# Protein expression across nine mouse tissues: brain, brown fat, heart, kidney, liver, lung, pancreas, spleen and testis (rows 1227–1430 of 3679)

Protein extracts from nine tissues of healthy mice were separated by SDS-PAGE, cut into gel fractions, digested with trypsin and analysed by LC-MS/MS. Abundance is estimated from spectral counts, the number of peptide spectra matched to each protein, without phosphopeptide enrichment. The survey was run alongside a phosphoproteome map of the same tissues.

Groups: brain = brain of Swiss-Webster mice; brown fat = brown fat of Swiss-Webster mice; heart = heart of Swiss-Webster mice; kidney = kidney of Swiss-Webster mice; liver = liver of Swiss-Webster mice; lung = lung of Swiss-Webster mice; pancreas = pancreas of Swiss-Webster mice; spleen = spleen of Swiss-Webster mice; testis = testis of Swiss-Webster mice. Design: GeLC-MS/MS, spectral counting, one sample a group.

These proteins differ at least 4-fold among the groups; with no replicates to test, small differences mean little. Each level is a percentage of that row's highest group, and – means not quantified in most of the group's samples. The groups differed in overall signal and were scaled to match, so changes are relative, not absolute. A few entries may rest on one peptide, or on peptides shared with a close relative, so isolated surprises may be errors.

| gene | accession | protein | brain | brown fat | heart | kidney | liver | lung | pancreas | spleen | testis |
| --- | --- | --- | --- | --- | --- | --- | --- | --- | --- | --- | --- |
| Lum | P51885 | Lumican | – | 100 | 55 | 31 | – | 74 | 57 | 13 | 30 |
| IPI00116169 | IPI00116169 | NADH-ubiquinone oxidoreductase chain 2 | – | 100 | 82 | 36 | 10 | 2 | 3 | 5 | – |
| Acad8 | Q9D7B6 | Isobutyryl-CoA dehydrogenase, mitochondrial | 33 | 97 | 100 | 97 | 47 | 22 | 37 | 9 | 28 |
| Usp4 | P35123 | Ubiquitin carboxyl-terminal hydrolase 4 | 24 | 31 | 100 | 18 | 79 | 46 | 20 | 58 | 80 |
| Serpinc1 | P32261 | Antithrombin-III | – | 47 | 100 | 5 | 39 | 69 | 8 | 11 | 14 |
| Myl3 | P09542 | Myosin light chain 3 | – | 19 | 100 | 7 | 2 | 17 | – | 5 | 2 |
| 2310042D19Rik | IPI00228238 | Uncharacterized protein C1orf170 homolog | – | 6 | 100 | 2 | – | 2 | – | 2 | – |
| Pak1 | O88643 | Serine/threonine-protein kinase PAK 1 | 100 | 6 | 10 | 5 | – | 7 | – | 9 | 7 |
| Kif5a | P33175 | Kinesin heavy chain isoform 5A | 100 | 22 | 45 | 29 | 31 | 31 | 43 | 14 | 31 |
| Cap2 | Q9CYT6 | Adenylyl cyclase-associated protein 2 | 100 | 3 | 48 | 4 | 4 | 7 | 6 | 8 | 17 |
| Dbn1 | Q9QXS6 | Drebrin | 100 | 13 | – | 2 | – | 3 | – | 2 | 2 |
| Psmb8 | P28063 | Proteasome subunit beta type-8 | – | 13 | 5 | 11 | 100 | 43 | 3 | 86 | 7 |
| LOC639125 | IPI00659793 | similar to dehydrogenase E1 and transketolase domain containing 1 | – | 13 | – | 67 | 100 | – | 31 | – | 3 |
| Icam1 | P13597 | Intercellular adhesion molecule 1 | – | – | 3 | 16 | 10 | 100 | – | 28 | 2 |
| Zyx | Q62523 | Zyxin | 8 | – | 13 | 9 | 2 | 100 | – | 49 | 19 |
| Cnn2 | Q08093 | Calponin-2 | 2 | 3 | 20 | 31 | 14 | 100 | 3 | 68 | 3 |
| Hc | IPI00330833 | Complement C5 | – | 19 | 28 | 13 | 33 | 100 | – | – | 5 |
| Myo1b | P46735 | Unconventional myosin-Ib | 2 | 13 | – | 22 | 67 | 100 | 63 | 6 | – |
| Fkbp2 | P45878 | Peptidyl-prolyl cis-trans isomerase FKBP2 | 61 | 25 | 15 | 33 | 37 | 33 | 100 | 14 | 37 |
| Tram1 | Q91V04 | Translocating chain-associated membrane protein 1 | – | – | 3 | 7 | 31 | 5 | 100 | 9 | 5 |
| Rpl15 | Q9CZM2 | Large ribosomal subunit protein eL15 | 14 | 28 | 28 | 33 | 37 | 28 | 100 | 27 | 12 |
| Surf4 | Q64310 | Surfeit locus protein 4 | 20 | 28 | 25 | 42 | 64 | 33 | 100 | 35 | 37 |
| Actn1 | Q7TPR4 | Alpha-actinin-1 | 6 | 35 | 15 | 20 | 49 | 62 | 100 | 87 | 9 |
| Cyb5b | Q9CQX2 | Cytochrome b5 type B | 24 | 50 | 38 | 56 | 78 | 52 | 100 | 33 | 40 |
| Wdr19 | Q3UGF1 | WD repeat-containing protein 19 | – | – | 3 | – | – | – | – | – | 100 |
| Cul4b | A2A432 | Cullin-4B | 55 | 25 | 13 | 25 | 29 | 19 | 29 | 62 | 100 |
| Sympk | Q80X82 | Symplekin | 12 | 3 | 10 | 4 | 4 | 45 | 14 | 100 | 74 |
| Vasp | P70460 | Vasodilator-stimulated phosphoprotein | 8 | 10 | 25 | 11 | 2 | 45 | 11 | 100 | 5 |
| Dync1i1 | O88485 | Cytoplasmic dynein 1 intermediate chain 1 | 100 | 10 | 8 | 4 | 4 | 7 | 6 | 10 | 21 |
| Atp1b2 | P14231 | Sodium/potassium-transporting ATPase subunit beta-2 | 100 | 3 | – | – | – | – | – | 2 | – |
| Wnk2 | Q3UH66 | Serine/threonine-protein kinase WNK2 | 100 | 3 | 8 | – | 4 | 4 | 40 | 2 | 5 |
| Dock3 | Q8CIQ7 | Dedicator of cytokinesis protein 3 | 100 | – | – | 4 | – | 2 | 3 | 3 | 11 |
| Capns1 | O88456 | Calpain small subunit 1 | 66 | 67 | 66 | 66 | 25 | 100 | 23 | 43 | 32 |
| Sftpb | P50405 | Pulmonary surfactant-associated protein B | – | – | – | 2 | – | 100 | – | – | – |
| Gnpnat1 | Q9JK38 | Glucosamine 6-phosphate N-acetyltransferase | 2 | 16 | 3 | 22 | 100 | 7 | 52 | 10 | 18 |
| Mgst3 | Q9CPU4 | Glutathione S-transferase 3, mitochondrial | 12 | 38 | 100 | 35 | 8 | 9 | 6 | 16 | 7 |
| Tacc2 | Q9JJG0 | Transforming acidic coiled-coil-containing protein 2 | 24 | – | 100 | – | – | 14 | 3 | – | – |
| Reep5 | Q60870 | Receptor expression-enhancing protein 5 | 46 | 42 | 100 | 28 | 25 | 41 | 99 | 26 | 23 |
| Usp28 | Q5I043 | Ubiquitin carboxyl-terminal hydrolase 28 | 2 | 3 | 100 | – | – | – | – | – | 18 |
| Agrn | A2ASQ1 | Agrin | 24 | 48 | 100 | 44 | – | 46 | 3 | 2 | – |
| Gss | P51855 | Glutathione synthetase | 16 | 26 | 8 | 100 | 36 | 19 | 3 | 16 | 16 |
| Akr7a5 | IPI00331490 | Aflatoxin B1 aldehyde reductase member 2 | 38 | 39 | 54 | 100 | 65 | 18 | 38 | 14 | 32 |
| Kntc1 | Q8C3Y4 | Kinetochore-associated protein 1 | – | – | – | 2 | – | 2 | 3 | 60 | 100 |
| Sccpdh | Q8R127 | Saccharopine dehydrogenase-like oxidoreductase | 22 | 6 | 85 | 11 | – | 5 | 12 | 3 | 100 |
| Msh6 | P54276 | DNA mismatch repair protein Msh6 | 2 | 3 | 3 | 4 | 4 | 21 | 9 | 100 | 86 |
| Igh-6 | IPI00177214 | Ig mu chain C region membrane-bound form | – | 19 | 8 | 4 | 6 | 21 | 9 | 100 | 2 |
| Coro1b | Q9WUM3 | Coronin-1B | 40 | 45 | 21 | 32 | 8 | 48 | 20 | 100 | 54 |
| Dnmt1 | P13864 | DNA (cytosine-5)-methyltransferase 1 | 12 | 3 | 10 | 11 | 2 | 27 | 9 | 100 | 30 |
| Atl3 | Q91YH5 | Atlastin-3 | 18 | 100 | 18 | 26 | 48 | 99 | 32 | 45 | 56 |
| Scfd1 | Q8BRF7 | Sec1 family domain-containing protein 1 | 16 | 39 | 23 | 32 | 53 | 36 | 100 | 42 | 59 |
| Rpl10a | P53026 | Large ribosomal subunit protein uL1 | 10 | 3 | 26 | 26 | 49 | 36 | 100 | 33 | 5 |
| Rpl19 | P84099 | Large ribosomal subunit protein eL19 | 10 | 10 | 18 | 24 | 40 | 29 | 100 | 28 | 13 |
| Rpl30 | P62889 | Large ribosomal subunit protein eL30 | 16 | 26 | 26 | 30 | 55 | 30 | 100 | 24 | 20 |
| Arfgap3 | Q9D8S3 | ADP-ribosylation factor GTPase-activating protein 3 | 4 | – | – | 7 | 2 | 11 | 100 | 2 | 14 |
| BC057079 | IPI00420906 | Uncharacterized protein KIAA1797 | 4 | – | 8 | 28 | 13 | 9 | 100 | 28 | 43 |
| Hnrnpab | Q99020 | Heterogeneous nuclear ribonucleoprotein A/B | 22 | 16 | 42 | 60 | 32 | 73 | 100 | 94 | 41 |
| Pon3 | Q62087 | Serum paraoxonase/lactonase 3 | – | 75 | 10 | 9 | 72 | 100 | 88 | 11 | 11 |
| Itgav | P43406 | Integrin alpha-V | 51 | 6 | 57 | 77 | 40 | 100 | 18 | 13 | 34 |
| Fbln5 | Q9WVH9 | Fibulin-5 | – | 10 | 10 | 2 | – | 100 | 3 | 10 | 14 |
| Anxa4 | P97429 | Annexin A4 | 12 | 65 | 52 | 52 | 59 | 100 | 82 | 54 | 45 |
| Ilk | O55222 | Scaffold protein ILK | 12 | 65 | 57 | 49 | 13 | 100 | 15 | 60 | 18 |
| Fam62b | IPI00266942 | Extended synaptotagmin-2 | 26 | 39 | 18 | 15 | 13 | 100 | 32 | 31 | 13 |
| Atp2b4 | Q6Q477 | Plasma membrane calcium-transporting ATPase 4 | 100 | 23 | 16 | 17 | 2 | 52 | – | 18 | 42 |
| Actr2 | P61161 | Actin-related protein 2 | 100 | 36 | 49 | 51 | 40 | 79 | 41 | 75 | 23 |
| Wasf1 | Q8R5H6 | Actin-binding protein WASF1 | 100 | – | 3 | 4 | – | 5 | 3 | 5 | 2 |
| Tagln3 | Q9R1Q8 | Transgelin-3 | 100 | – | 8 | – | – | – | – | – | – |
| D6Wsu116e | IPI00468516 | Protein FAM21 | 100 | 20 | 29 | 7 | 23 | 72 | 83 | 24 | 33 |
| Ptk2b | Q9QVP9 | Protein-tyrosine kinase 2-beta | 100 | – | – | 6 | – | – | – | 64 | – |
| Hpcal4 | Q8BGZ1 | Hippocalcin-like protein 4 | 100 | 13 | – | 2 | 4 | – | – | – | 2 |
| Scn2a1 | IPI00761641 | sodium channel, voltage-gated, type II, alpha 1 | 100 | – | 3 | – | – | – | – | – | – |
| Hip1r | Q9JKY5 | Huntingtin-interacting protein 1-related protein | 100 | 36 | 26 | 49 | 87 | 79 | 83 | 46 | 22 |
| Msra | Q9D6Y7 | Mitochondrial peptide methionine sulfoxide reductase | 27 | 55 | 60 | 100 | 100 | 22 | 24 | 8 | 11 |
| Gm10698 | IPI00127983 | Transmembrane emp24 domain-containing protein 2 | 14 | 20 | 31 | 60 | 100 | 43 | 77 | 49 | 44 |
| Tmpo | IPI00126338 | Lamina-associated polypeptide 2, isoforms alpha/zeta | 12 | 7 | 18 | 23 | 21 | 38 | 9 | 100 | 20 |
| Dopey1 | IPI00118309 | Protein dopey-1 | 23 | – | 5 | 2 | 4 | 11 | – | 3 | 100 |
| Hsd17b11 | Q9EQ06 | Estradiol 17-beta-dehydrogenase 11 | 43 | 16 | 18 | 100 | 56 | 77 | 6 | 18 | 42 |
| Rtn4ip1 | Q924D0 | NAD(P)H oxidoreductase RTN4IP1, mitochondrial | 17 | 56 | 100 | 25 | 24 | 4 | 3 | 8 | 4 |
| Hspb6 | Q5EBG6 | Heat shock protein beta-6 | – | 56 | 100 | – | – | 29 | 3 | – | 2 |
| Aldh1b1 | Q9CZS1 | Aldehyde dehydrogenase X, mitochondrial | 45 | – | 100 | 6 | 94 | 7 | – | 10 | 71 |
| LOC100044204 | IPI00623845 | Selenium-binding protein 1 | – | 20 | 29 | 61 | 43 | 100 | 9 | 13 | 7 |
| Dnajc5 | P60904 | DnaJ homolog subfamily C member 5 | 100 | 10 | 21 | 23 | 11 | 29 | 3 | 17 | 18 |
| Neo1 | P97798 | Neogenin | 100 | 7 | 8 | 4 | 2 | 18 | – | – | 11 |
| Eps15l1 | Q60902 | Epidermal growth factor receptor substrate 15-like 1 | 100 | 40 | 61 | 17 | 26 | 90 | 15 | 50 | 39 |
| Pcmt1 | P23506 | Protein-L-isoaspartate(D-aspartate) O-methyltransferase | 100 | 30 | 82 | 36 | 39 | 44 | 9 | 23 | 37 |
| Fkbp1a | P26883 | Peptidyl-prolyl cis-trans isomerase FKBP1A | 100 | 60 | 74 | 38 | 28 | 90 | 9 | 15 | 44 |
| Pcna | P17918 | Proliferating cell nuclear antigen | 13 | 13 | 35 | 21 | 35 | 40 | 21 | 100 | 46 |
| Itpr3 | P70227 | Inositol 1,4,5-trisphosphate-gated calcium channel ITPR3 | 4 | 7 | – | 2 | – | 15 | 45 | 100 | 11 |
| Tmem14c | Q9CQN6 | Transmembrane protein 14C | 2 | 100 | 29 | 27 | 28 | 15 | 12 | 27 | 9 |
| Mccc2 | Q3ULD5 | Methylcrotonoyl-CoA carboxylase beta chain, mitochondrial | 15 | 100 | 29 | 33 | 24 | 9 | 27 | 5 | 20 |
| Suox | Q8R086 | Sulfite oxidase, mitochondrial | 8 | 100 | 45 | 83 | 61 | 4 | – | 15 | 17 |
| LOC100047603 | IPI00125861 | Disks large homolog 1 | 79 | 100 | 85 | 44 | 61 | 77 | 85 | 17 | 24 |
| Apoe | P08226 | Apolipoprotein E | 90 | 60 | 83 | 40 | 100 | 59 | 15 | 38 | 17 |
| LOC100040592 | IPI00331707 | Hydroxymethylglutaryl-CoA synthase, cytoplasmic | 59 | 27 | 16 | 52 | 100 | 11 | – | 5 | 48 |
| Pon1 | P52430 | Serum paraoxonase/arylesterase 1 | – | 10 | 3 | – | 100 | 51 | – | 2 | 2 |
| Acadsb | Q9DBL1 | Short/branched chain specific acyl-CoA dehydrogenase, mitochondrial | 31 | 74 | 40 | 71 | 70 | 42 | 100 | 10 | 26 |
| Tsta3 | IPI00133690 | GDP-L-fucose synthetase | 21 | 13 | 19 | 25 | 31 | 28 | 100 | 27 | 61 |
| Gm10159 | IPI00125901 | 40S ribosomal protein S13 | 17 | 40 | 24 | 27 | 44 | 26 | 100 | 39 | 20 |
| Eif3h | Q91WK2 | Eukaryotic translation initiation factor 3 subunit H | 31 | 20 | 35 | 25 | 37 | 28 | 100 | 64 | 22 |
| Rps15 | P62843 | Small ribosomal subunit protein uS19 | 17 | 20 | 13 | 25 | 46 | 39 | 100 | 42 | 9 |
| Txndc5 | Q91W90 | Thioredoxin domain-containing protein 5 | 2 | 3 | 13 | 31 | 59 | 26 | 100 | 30 | 35 |
| Gmds | Q8K0C9 | GDP-mannose 4,6 dehydratase | 8 | – | 3 | 15 | 4 | 6 | 100 | 5 | 17 |
| Spcs2 | Q9CYN2 | Signal peptidase complex subunit 2 | 8 | 17 | 19 | 48 | 46 | 46 | 100 | 52 | 46 |
| Lyz2 | P08905 | Lysozyme C-2 | 11 | 13 | 13 | 43 | 15 | 100 | 6 | 10 | 4 |
| Ltbp4 | Q8K4G1 | Latent-transforming growth factor beta-binding protein 4 | – | – | 35 | – | – | 100 | – | 8 | 21 |
| Cdh13 | Q9WTR5 | Cadherin-13 | 17 | 91 | 100 | 4 | – | 15 | – | – | – |
| Mfn1 | Q811U4 | Mitofusin-1 | 2 | 24 | 100 | 19 | 33 | 15 | 3 | 8 | 21 |
| ATP6 | IPI00135698 | ATP synthase subunit a | 13 | 20 | 100 | 45 | 22 | 6 | 15 | 8 | 4 |
| Prkar1a | Q9DBC7 | cAMP-dependent protein kinase type I-alpha regulatory subunit | 21 | 3 | 100 | 4 | 4 | 24 | 31 | 44 | 54 |
| Nap1l1 | P28656 | Nucleosome assembly protein 1-like 1 | 36 | 17 | 14 | 23 | 11 | 73 | 58 | 100 | 86 |
| Nsun2 | Q1HFZ0 | RNA cytosine C(5)-methyltransferase NSUN2 | 11 | 44 | 11 | 10 | 24 | 35 | 77 | 100 | 70 |
| Caprin1 | Q60865 | Caprin-1 | 11 | 95 | 24 | 29 | 53 | 41 | 49 | 100 | 17 |
| Pafah1b2 | Q61206 | Platelet-activating factor acetylhydrolase IB subunit alpha2 | 100 | 20 | 30 | 27 | 18 | 47 | 25 | 27 | 47 |
| Ptprs | B0V2N1 | Receptor-type tyrosine-protein phosphatase S | 100 | – | – | – | – | 7 | – | 2 | – |
| Ogt | Q8CGY8 | UDP-N-acetylglucosamine--peptide N-acetylglucosaminyltransferase 110 kDa subunit | 100 | 44 | 84 | 39 | 35 | 26 | 6 | 56 | 17 |
| Pdxp | P60487 | Chronophin | 100 | – | – | – | 2 | – | – | 3 | – |
| Rab3gap1 | Q80UJ7 | Rab3 GTPase-activating protein catalytic subunit | 100 | 17 | 41 | 14 | 29 | 41 | 68 | 15 | 55 |
| Ube2n | P61089 | Ubiquitin-conjugating enzyme E2 N | 58 | 44 | 49 | 57 | 55 | 41 | 59 | 22 | 100 |
| Ybx2 | Q9Z2C8 | Y-box-binding protein 2 | – | 17 | 5 | 2 | – | – | – | – | 100 |
| Idi1 | P58044 | Isopentenyl-diphosphate Delta-isomerase 1 | 58 | 27 | 8 | 39 | 100 | 26 | 22 | 19 | 38 |
| Dhrs1 | Q99L04 | Dehydrogenase/reductase SDR family member 1 | 68 | 24 | 27 | 53 | 100 | 24 | 68 | 36 | 27 |
| Slc25a15 | Q9WVD5 | Mitochondrial ornithine transporter 1 | – | – | 8 | 81 | 100 | 2 | 6 | – | – |
| Mrc2 | Q64449 | C-type mannose receptor 2 | – | 17 | 60 | 42 | – | 100 | 16 | 10 | 2 |
| Ptk2 | P34152 | Focal adhesion kinase 1 | 52 | 14 | 41 | 10 | 25 | 100 | 22 | 5 | 19 |
| Lsp1 | P19973 | Lymphocyte-specific protein 1 | – | – | 3 | – | – | 17 | – | 100 | 2 |
| Hcfc1 | Q61191 | Host cell factor 1 | 30 | 7 | 30 | 6 | 13 | 59 | 44 | 100 | 29 |
| Itgad | Q3V0T4 | Integrin alpha-D | – | – | 3 | – | – | 2 | – | 100 | – |
| Eif3d | O70194 | Eukaryotic translation initiation factor 3 subunit D | 19 | 52 | 52 | 58 | 67 | 47 | 100 | 73 | 67 |
| Slc12a2 | P55012 | Solute carrier family 12 member 2 | 19 | 28 | 3 | 16 | – | 72 | 100 | 10 | 8 |
| Tm9sf2 | P58021 | Transmembrane 9 superfamily member 2 | 4 | – | 8 | 22 | 7 | 11 | 100 | 26 | 36 |
| Gm10191 | IPI00123007 | 60S ribosomal protein L31 | 11 | 31 | 6 | 30 | 67 | 15 | 100 | 26 | 21 |
| Farsa | Q8C0C7 | Phenylalanine--tRNA ligase alpha subunit | 39 | 38 | 25 | 26 | 22 | 46 | 100 | 60 | 57 |
| Gm11230 | IPI00268802 | similar to ribosomal protein | 17 | 34 | 22 | 42 | 70 | 28 | 100 | 48 | 31 |
| Osbp | Q3B7Z2 | Oxysterol-binding protein 1 | 61 | 45 | 74 | 34 | 54 | 46 | 100 | 50 | 21 |
| H2-Ke6 | IPI00115598 | Estradiol 17-beta-dehydrogenase 8 | 30 | 100 | 72 | 42 | 47 | 21 | 22 | 14 | 27 |
| Ahsg | P29699 | Alpha-2-HS-glycoprotein | 19 | 100 | 94 | 72 | 67 | 83 | 34 | 38 | 69 |
| Ghitm | Q91VC9 | Growth hormone-inducible transmembrane protein | – | 100 | 39 | 12 | 11 | – | 3 | 3 | – |
| Isoc2a | P85094 | Isochorismatase domain-containing protein 2A | 28 | 100 | 44 | 68 | 88 | 25 | 75 | 26 | 46 |
| Slc1a5 | P51912 | Neutral amino acid transporter B(0) | – | 100 | – | 8 | – | 19 | 16 | 24 | 4 |
| Narg1 | IPI00387212 | NMDA receptor-regulated protein 1 | 39 | 100 | 47 | 22 | 52 | 40 | 63 | 78 | 77 |
| Echdc3 | Q9D7J9 | Enoyl-CoA hydratase domain-containing protein 3, mitochondrial | 2 | 100 | 66 | 44 | 76 | 21 | 22 | – | 10 |
| Mtx2 | O88441 | Metaxin-2 | 24 | 100 | 86 | 52 | 34 | 17 | 22 | 12 | 17 |
| Mfn2 | Q80U63 | Mitofusin-2 | 43 | 100 | 47 | 18 | 18 | 6 | – | 10 | 4 |
| Stat5a | P42230 | Signal transducer and activator of transcription 5A | 11 | 100 | 69 | 14 | 54 | 47 | 25 | 83 | 6 |
| Lancl2 | Q9JJK2 | LanC-like protein 2 | 78 | 7 | 11 | 4 | – | 6 | 9 | 21 | 100 |
| Abca5 | Q8K448 | Cholesterol transporter ABCA5 | 2 | – | – | – | – | 27 | – | – | 100 |
| Isyna1 | Q9JHU9 | Inositol-3-phosphate synthase 1 | 39 | 59 | 28 | 30 | 7 | 30 | 63 | 57 | 100 |
| Ptbp2 | Q91Z31 | Polypyrimidine tract-binding protein 2 | 26 | – | – | 8 | 2 | 10 | – | 10 | 100 |
| Trp53bp1 | IPI00229801 | transformation related protein 53 binding protein 1 | 100 | 3 | 14 | – | 2 | – | 19 | 17 | 69 |
| Ctnna2 | Q61301 | Catenin alpha-2 | 100 | – | – | – | 2 | – | – | 2 | 19 |
| Rap1gap | A2ALS5 | Rap1 GTPase-activating protein 1 | 100 | 3 | 3 | 10 | 5 | 6 | 63 | 2 | – |
| Lphn1 | IPI00623958 | Latrophilin-1 | 100 | – | – | – | – | – | – | – | 2 |
| Arhgap5 | P97393 | Rho GTPase-activating protein 5 | 100 | – | 19 | 28 | 5 | 29 | 9 | 2 | 54 |
| Lactb2 | Q99KR3 | Endoribonuclease LACTB2 | 11 | 24 | 39 | 100 | 61 | 19 | 28 | 7 | 6 |
| Me3 | Q8BMF3 | NADP-dependent malic enzyme, mitochondrial | 85 | 83 | 100 | 44 | 2 | 2 | – | – | – |
| M6prbp1 | IPI00319270 | Mannose-6-phosphate receptor-binding protein 1 | 13 | 42 | 100 | 48 | 20 | 73 | 35 | 45 | 44 |
| Fdps | Q920E5 | Farnesyl pyrophosphate synthase | 68 | 31 | 6 | 18 | 100 | 40 | 98 | 38 | 50 |
| Pklr | P53657 | Pyruvate kinase PKLR | 2 | 3 | – | 10 | 100 | 6 | 3 | 42 | – |
| Akr1c13 | Q8VC28 | Aldo-keto reductase family 1 member C13 | – | – | – | 12 | 100 | 10 | 57 | 21 | 4 |
| Cnn3 | Q9DAW9 | Calponin-3 | 39 | 14 | 34 | 46 | 71 | 100 | 16 | 40 | 12 |
| Pml | Q60953 | Protein PML | – | – | – | – | 25 | 12 | 13 | 100 | 4 |
| Ncapg | IPI00122202 | non-SMC condensin I complex, subunit G | – | – | 3 | 4 | 11 | 8 | 13 | 100 | 39 |
| Diablo | Q9JIQ3 | Diablo IAP-binding mitochondrial protein | 9 | 21 | 23 | 14 | 23 | 14 | 6 | 19 | 100 |
| Ruvbl1 | P60122 | RuvB-like 1 | 16 | 18 | 3 | 16 | 9 | 23 | 6 | 67 | 100 |
| Ccdc39 | Q9D5Y1 | Coiled-coil domain-containing protein 39 | – | – | 3 | – | – | 2 | – | – | 100 |
| Ppp1r1b | Q60829 | Protein phosphatase 1 regulatory subunit 1B | 100 | – | 14 | 4 | – | 14 | – | – | – |
| Git1 | Q68FF6 | ARF GTPase-activating protein GIT1 | 100 | 7 | 11 | 2 | – | 37 | 3 | 14 | 30 |
| Asap1 | Q9QWY8 | Arf-GAP with SH3 domain, ANK repeat and PH domain-containing protein 1 | 100 | 14 | 3 | – | 2 | 27 | 6 | 18 | 10 |
| Plxnd1 | Q3UH93 | Plexin-D1 | 100 | 4 | 60 | 14 | 2 | 41 | – | 9 | 6 |
| Prkce | P16054 | Protein kinase C epsilon type | 100 | 4 | 3 | 6 | – | 2 | – | 2 | 4 |
| Aldh9a1 | Q9JLJ2 | 4-trimethylaminobutyraldehyde dehydrogenase | 16 | 71 | 6 | 100 | 79 | 29 | 83 | 60 | 69 |
| Gm8129 | IPI00138302 | similar to ribosomal protein L38 | 18 | 25 | 11 | 29 | 35 | 14 | 100 | 14 | 28 |
| Rps14 | P62264 | Small ribosomal subunit protein uS11 | 25 | 39 | 9 | 25 | 67 | 41 | 100 | 29 | 30 |
| Gm11518 | IPI00122421 | 60S ribosomal protein L27 | 16 | 21 | 17 | 20 | 42 | 22 | 100 | 46 | 24 |
| Creld2 | Q9CYA0 | Protein disulfide isomerase Creld2 | – | – | 3 | 10 | 30 | 4 | 100 | 16 | 61 |
| Rpl14 | Q9CR57 | Large ribosomal subunit protein eL14 | 27 | 39 | 20 | 39 | 32 | 31 | 100 | 29 | 14 |
| Gm5462 | IPI00116908 | similar to 40S ribosomal protein S12 | 13 | 32 | 6 | 12 | 28 | 23 | 100 | 20 | 20 |
| Ube4b | Q9ES00 | Ubiquitin conjugation factor E4 B | 85 | 21 | 20 | 29 | 32 | 53 | 100 | 55 | 97 |
| Eif4b | Q8BGD9 | Eukaryotic translation initiation factor 4B | 54 | 36 | 28 | 14 | 44 | 25 | 100 | 70 | 32 |
| Ssb | P32067 | Lupus La protein homolog | 16 | 14 | 31 | 20 | 12 | 33 | 100 | 86 | 49 |
| Eftud1 | IPI00453532 | Elongation factor Tu GTP-binding domain-containing protein 1 | 40 | 32 | 28 | 6 | 37 | 49 | 100 | 52 | 36 |
| Srm | Q64674 | Spermidine synthase | 80 | 4 | 9 | 18 | 56 | 31 | 100 | 61 | 12 |
| Hnrnpd | Q60668 | Heterogeneous nuclear ribonucleoprotein D0 | 27 | 29 | 20 | 31 | 21 | 49 | 32 | 100 | 42 |
| Itga2b | Q9QUM0 | Integrin alpha-IIb | – | 11 | 11 | – | 16 | 25 | – | 100 | – |
| Phyh | O35386 | Phytanoyl-CoA dioxygenase, peroxisomal | – | 4 | 34 | 41 | 100 | – | – | – | 4 |
| Sec14l4 | Q8R0F9 | SEC14-like protein 4 | – | 4 | – | – | 100 | 12 | 10 | – | – |
| Cox6b1 | P56391 | Cytochrome c oxidase subunit 6B1 | 25 | 100 | 74 | 47 | 47 | 16 | 26 | 11 | 20 |
| Ndufs4 | Q9CXZ1 | NADH dehydrogenase [ubiquinone] iron-sulfur protein 4, mitochondrial | 13 | 100 | 71 | 31 | 35 | 22 | 26 | 16 | 22 |
| Acss3 | Q14DH7 | Acyl-CoA synthetase short-chain family member 3, mitochondrial | – | 100 | – | 23 | 37 | 4 | – | – | – |
| Coasy | Q9DBL7 | Bifunctional coenzyme A synthase | 36 | 100 | 29 | 62 | 65 | 24 | 62 | 27 | 44 |
| Ndufa6 | Q9CQZ5 | NADH dehydrogenase [ubiquinone] 1 alpha subcomplex subunit 6 | 20 | 100 | 100 | 58 | 33 | 10 | 39 | 14 | 18 |
| Acot9 | Q9R0X4 | Acyl-coenzyme A thioesterase 9, mitochondrial | 45 | 100 | 34 | 78 | – | 41 | 6 | 36 | 42 |
| Fam82a2 | IPI00678532 | Regulator of microtubule dynamics protein 3 | 7 | 100 | 3 | 12 | 9 | 6 | 13 | 9 | 16 |
| F13a1 | Q8BH61 | Coagulation factor XIII A chain | 2 | 100 | 60 | – | – | 29 | 26 | 43 | 56 |
| Nap1l4 | Q78ZA7 | Nucleosome assembly protein 1-like 4 | 63 | 40 | 40 | 23 | 19 | 63 | 42 | 74 | 100 |
| Mapre2 | Q8R001 | Microtubule-associated protein RP/EB family member 2 | 100 | 7 | 78 | 29 | 5 | 32 | 33 | 20 | 6 |
| RP23-157O10.7 | IPI00396743 | p130Cas-associated protein | 100 | – | – | 2 | – | – | – | 2 | – |
| Pfn2 | Q9JJV2 | Profilin-2 | 100 | 4 | – | 4 | 2 | – | – | – | 26 |
| Atl1 | Q8BH66 | Atlastin-1 | 100 | 11 | 6 | 2 | 5 | 4 | 7 | 4 | 24 |
| Phyhipl | Q8BGT8 | Phytanoyl-CoA hydroxylase-interacting protein-like | 100 | – | – | 2 | – | – | – | – | 20 |
| Igsf8 | Q8R366 | Immunoglobulin superfamily member 8 | 100 | 4 | – | 2 | – | – | – | 5 | 4 |
| Nckap1l | Q8K1X4 | Nck-associated protein 1-like | 14 | – | 12 | – | 9 | 16 | – | 100 | – |
| Dbnl | Q62418 | Drebrin-like protein | 55 | 15 | 15 | 40 | 14 | 56 | 16 | 100 | 28 |
| Nbeal1 | IPI00753811 | neurobeachin like 1 | – | 15 | 70 | 23 | 14 | 100 | 20 | 7 | 53 |
| Lims1 | Q99JW4 | LIM and senescent cell antigen-like-containing domain protein 1 | 7 | 22 | 41 | 31 | 7 | 100 | – | 49 | 12 |